## Human stool metabolites over the four weeks after a primary Clostridioides difficile infection

People with a primary, uncomplicated Clostridioides difficile infection gave stool samples repeatedly after diagnosis while receiving standard clinical therapy, typically antibiotics. Those antibiotics suppress much of the gut microbiota, including bacteria that convert primary bile acids made by the liver into secondary bile acids. Untargeted metabolomics followed how the stool metabolome shifted from week 1 to week 4.

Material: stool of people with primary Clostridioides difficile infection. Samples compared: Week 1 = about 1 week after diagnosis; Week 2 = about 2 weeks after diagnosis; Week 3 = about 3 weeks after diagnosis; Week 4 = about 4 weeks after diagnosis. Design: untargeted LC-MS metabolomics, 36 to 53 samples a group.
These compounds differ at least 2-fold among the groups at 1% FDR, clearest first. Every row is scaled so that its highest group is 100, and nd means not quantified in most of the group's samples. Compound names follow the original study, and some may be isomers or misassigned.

| name | Week 1 | Week 2 | Week 3 | Week 4 |
| --- | --- | --- | --- | --- |
| Betaine | 100 | 5 | 7 | 5 |
| Pentonic acid (tentative) | 100 | 17 | 7 | 6 |
| Ribulonic acid or Xylulonic acid or Lyxonic acid (tentative) | 100 | 19 | 9 | 6 |
| Lithocholic acid | <1 | 2 | 45 | 100 |
| Imidazolelactic acid | 100 | 7 | 5 | 3 |
| Ribonic acid | 100 | 64 | 15 | 9 |
| Creatine | 100 | 62 | 3 | 1 |
| N,N-Dimethylalanine | 1 | 5 | 42 | 100 |
| N6,N6,N6-Trimethyllysine | 100 | 19 | 7 | 5 |
| Glycocholenic acid sulfate (tentative) | 100 | 10 | 5 | 4 |
| Glycocholic acid | 100 | 12 | 17 | 8 |
| N-Methylproline | 6 | 50 | 74 | 100 |
| Guanidoacetic acid | 100 | 29 | 15 | 8 |
| Isoursodeoxycholic acid sulfate | 12 | 96 | 93 | 100 |
| 1-Methyl-5-imidazoleacetic acid | 9 | 38 | 83 | 100 |
| S-Carboxyethylcysteine | 100 | 29 | 22 | 10 |
| Cholic acid | 100 | 69 | 14 | 5 |
| N,N-Dimethyl-5-aminovaleric acid | 13 | 42 | 84 | 100 |
| Mevalonic acid | 100 | 43 | 26 | 16 |
| 1-Methyladenine | 100 | 24 | 17 | 14 |
| Mevalonolactone | 100 | 35 | 18 | 13 |
| Dihydroferulic acid | 100 | 27 | 12 | 17 |
| Glycylleucine | 26 | 77 | 87 | 100 |
| N-Acetylglycine | 100 | 31 | 22 | 14 |
| Glutaminylleucine | 19 | 57 | 69 | 100 |
| 2-O-Methylascorbic acid | 100 | 96 | 62 | 6 |
| Pyroglutamine (tentative) | 100 | 24 | 12 | 8 |
| Gluconic acid | 100 | 31 | 22 | 14 |
| 7-Ketodeoxycholic acid | 53 | 100 | 32 | 3 |
| Cholest-4-en-3-one | 13 | 42 | 50 | 100 |
| Hydroxytrimethyllysine (tentative) | 100 | 45 | 22 | 24 |
| chiro-Inositol | 100 | 91 | 81 | 7 |
| 2-Hydroxy-3-methylvaleric acid | 100 | 48 | 23 | 16 |
| Gulonic acid (tentative) | 100 | 45 | 24 | 19 |
| Phenyllactic acid | 100 | 25 | 27 | 19 |
| 2-Hydroxyisocaproic acid | 100 | 48 | 24 | 14 |
| Butyrylputrescine or Isobutyrylputrescine | 5 | 63 | 100 | 50 |
| Ursodeoxycholic acid | 12 | 100 | 54 | 58 |
| Arabonic acid or Xylonic acid | 100 | 39 | 27 | 24 |
| Glucuronic acid | 100 | 24 | 24 | 21 |
| 12-Dehydrocholic acid | 48 | 100 | 15 | 4 |
| 5-Aminovaleric acid betaine | 29 | 71 | 87 | 100 |
| Leucylglycine | 25 | 70 | 72 | 100 |
| 2,3-Dihydroxy-2-methylbutyric acid | 100 | 55 | 42 | 18 |
| Nicotianamine | 100 | 19 | 21 | 14 |
| Xanthine | 20 | 60 | 100 | 85 |
| Apigenin | 100 | 27 | 22 | 11 |
| 2-Hydroxyisovaleric acid | 100 | 58 | 30 | 23 |
| 2-Hydroxynervonic acid (tentative) | 15 | 18 | 23 | 100 |
| Pyrraline | 100 | 62 | 29 | 28 |
| 2-Methylserine | 100 | 35 | 34 | 26 |
| DHA | 100 | 35 | 21 | 15 |
| Indolelactic acid | 100 | 52 | 21 | 16 |
| 2,4,6-Trihydroxybenzoic acid | 100 | 38 | 29 | 19 |
| 3-Hydroxy-3-methylglutaric acid | 100 | 46 | 24 | 22 |
| Glycerophosphoglycerol | 35 | 72 | 89 | 100 |
| Sucrose | 100 | 57 | 23 | 20 |
| Hydroxyproline | 100 | 36 | 36 | 26 |
| Cadaverine | 100 | 40 | 16 | 17 |
| N2-Acetyllysine | 32 | 82 | 89 | 100 |
| 2-Hydroxypalmitic acid | 19 | 27 | 65 | 100 |
| Succinylcarnitine | 100 | 34 | 16 | 17 |
| Histamine | 100 | 19 | 28 | 31 |
| Galactonic acid | 100 | 56 | 32 | 25 |
| 1-Methylhistidine | 100 | 29 | 35 | 11 |
| Propionylglycine | 100 | 65 | 31 | 21 |
| N-Acetylmuramic acid | 29 | 82 | 100 | 98 |
| Carnosine | 100 | 28 | 22 | 16 |
| Leucylglutamine (tentative) | 33 | 73 | 69 | 100 |
| Putrescine | 100 | 56 | 34 | 23 |
| EPA | 100 | 54 | 29 | 20 |
| Fructosyllysine | 100 | 36 | 29 | 34 |
| 3-Methyl-2-oxopentanoic acid | 24 | 100 | 72 | 64 |
| Nicotinic acid | 45 | 83 | 100 | 92 |
| 4-Methyl-2-oxopentanoic acid | 26 | 100 | 84 | 72 |
| 4-Hydroxyphenyllactic acid | 100 | 45 | 33 | 21 |
| Sedoheptulose | 36 | 62 | 100 | 76 |
| Asparagine | 24 | 49 | 61 | 100 |
| Glycolithocholic acid sulfate (tentative) | 100 | 38 | 42 | 18 |
| Alanylleucine | 37 | 85 | 81 | 100 |
| Androstenediol monosulfate | 22 | 43 | 71 | 100 |
| Arachidonic acid | 100 | 58 | 42 | 23 |
| Deoxycytidine | 30 | 55 | 59 | 100 |
| Hypoxanthine | 34 | 82 | 100 | 95 |
| Thymidine | 29 | 78 | 87 | 100 |
| 3-Hydroxytetradecanoic acid | 100 | 40 | 34 | 28 |
| Lysine | 42 | 85 | 91 | 100 |
| N6-Formyllysine | 100 | 46 | 42 | 45 |
| LPI 18:0 | 100 | 66 | 32 | 27 |
| Indoleacetic acid | 27 | 100 | 89 | 46 |
| Glycylvaline | 46 | 91 | 100 | 100 |
| Isoleucylglycine | 46 | 76 | 89 | 100 |
| N-Acetyl-beta-glucosaminylamine | 45 | 78 | 97 | 100 |
| Glycerol | 35 | 65 | 100 | 74 |
| Glycochenodeoxycholic acid | 100 | 42 | 70 | 26 |
| N-Acetylglucosamine or N-Acetylgalactosamine | 45 | 73 | 96 | 100 |
| Glutamine | 45 | 98 | 100 | 94 |
| 1-Carboxyethylvaline | 100 | 32 | 42 | 32 |
| Ribitol | 100 | 53 | 41 | 30 |
| Glycyrrhetinic acid | 34 | 62 | 79 | 100 |
| Valylleucine | 42 | 71 | 88 | 100 |
| 5'-Methylthioadenosine | 26 | 36 | 61 | 100 |
| Argininic acid (tentative) | 100 | 63 | 40 | 33 |
| Mannose | 32 | 62 | 83 | 100 |
| Urocanic acid | 43 | 79 | 97 | 100 |
| Glycylisoleucine | 48 | 71 | 100 | 98 |
| Uridine | 44 | 94 | 100 | 98 |
| Bilirubin | 100 | 39 | 52 | 27 |
| 4-Ureidobutyric acid | 38 | 92 | 86 | 100 |
| 3-Hydroxyisovalerylcarnitine | 100 | 64 | 33 | 30 |
| Hyocholic acid | 64 | 100 | 52 | 34 |
| Citrulline | 46 | 94 | 89 | 100 |
| 3-Hydroxytridecanoic acid | 100 | 67 | 47 | 50 |
| gamma-Glutamylglycine | 100 | 41 | 40 | 32 |
| 2-Hydroxystearic acid | 41 | 62 | 64 | 100 |
| Threonylphenylalanine | 40 | 71 | 80 | 100 |
| N-Acetylputrescine | 91 | 100 | 64 | 38 |
| 3-Methylglutaric acid or 2-Methylglutaric acid | 41 | 61 | 83 | 100 |
| N-Acetylisoleucine | 100 | 52 | 47 | 38 |
| Nicotinamide | 100 | 57 | 44 | 38 |
| Undecanedioic acid | 43 | 77 | 66 | 100 |
| N-Acetylglutamic acid | 40 | 83 | 85 | 100 |
| gamma-Glutamylvaline | 100 | 41 | 37 | 46 |
| 2'-Deoxyuridine | 39 | 72 | 100 | 91 |
| Dehydrophytosphingosine (tentative) | 100 | 78 | 64 | 45 |
| Phe-Ala | 49 | 81 | 79 | 100 |
| N-Acetyl-beta-alanine | 44 | 100 | 93 | 78 |
| gamma-Glutamylhistidine | 100 | 54 | 51 | 42 |
| Phytosphingosine | 100 | 84 | 73 | 46 |
| gamma-Tocotrienol | 46 | 74 | 84 | 100 |
| Formiminoglutamic acid | 44 | 97 | 100 | 80 |
| 2-Oxoglutaric acid | 47 | 100 | 69 | 81 |
| Cytidine | 46 | 100 | 96 | 99 |
| Biliverdin | 100 | 66 | 49 | 44 |
| NAE 22:0 (tentative) | 49 | 84 | 92 | 100 |
| o-Tyrosine | 100 | 65 | 45 | 52 |
| Lignoceroyl ethanolamide (tentative) | 48 | 80 | 100 | 94 |
| Methionine sulfoxide | 49 | 79 | 77 | 100 |

The primary bile acids cholic and glycocholic acid peak at week 1, while lithocholic acid, a secondary bile acid formed only by gut bacteria, is lowest then and highest at week 4. This pattern fits the gut microbiota recovering after antibiotic treatment. Betaine and several sugar acids also fall steeply after week 1, and creatine by week 3. The shifts likely reflect treatment and recovery rather than the infection alone; not every patient gave a sample every week.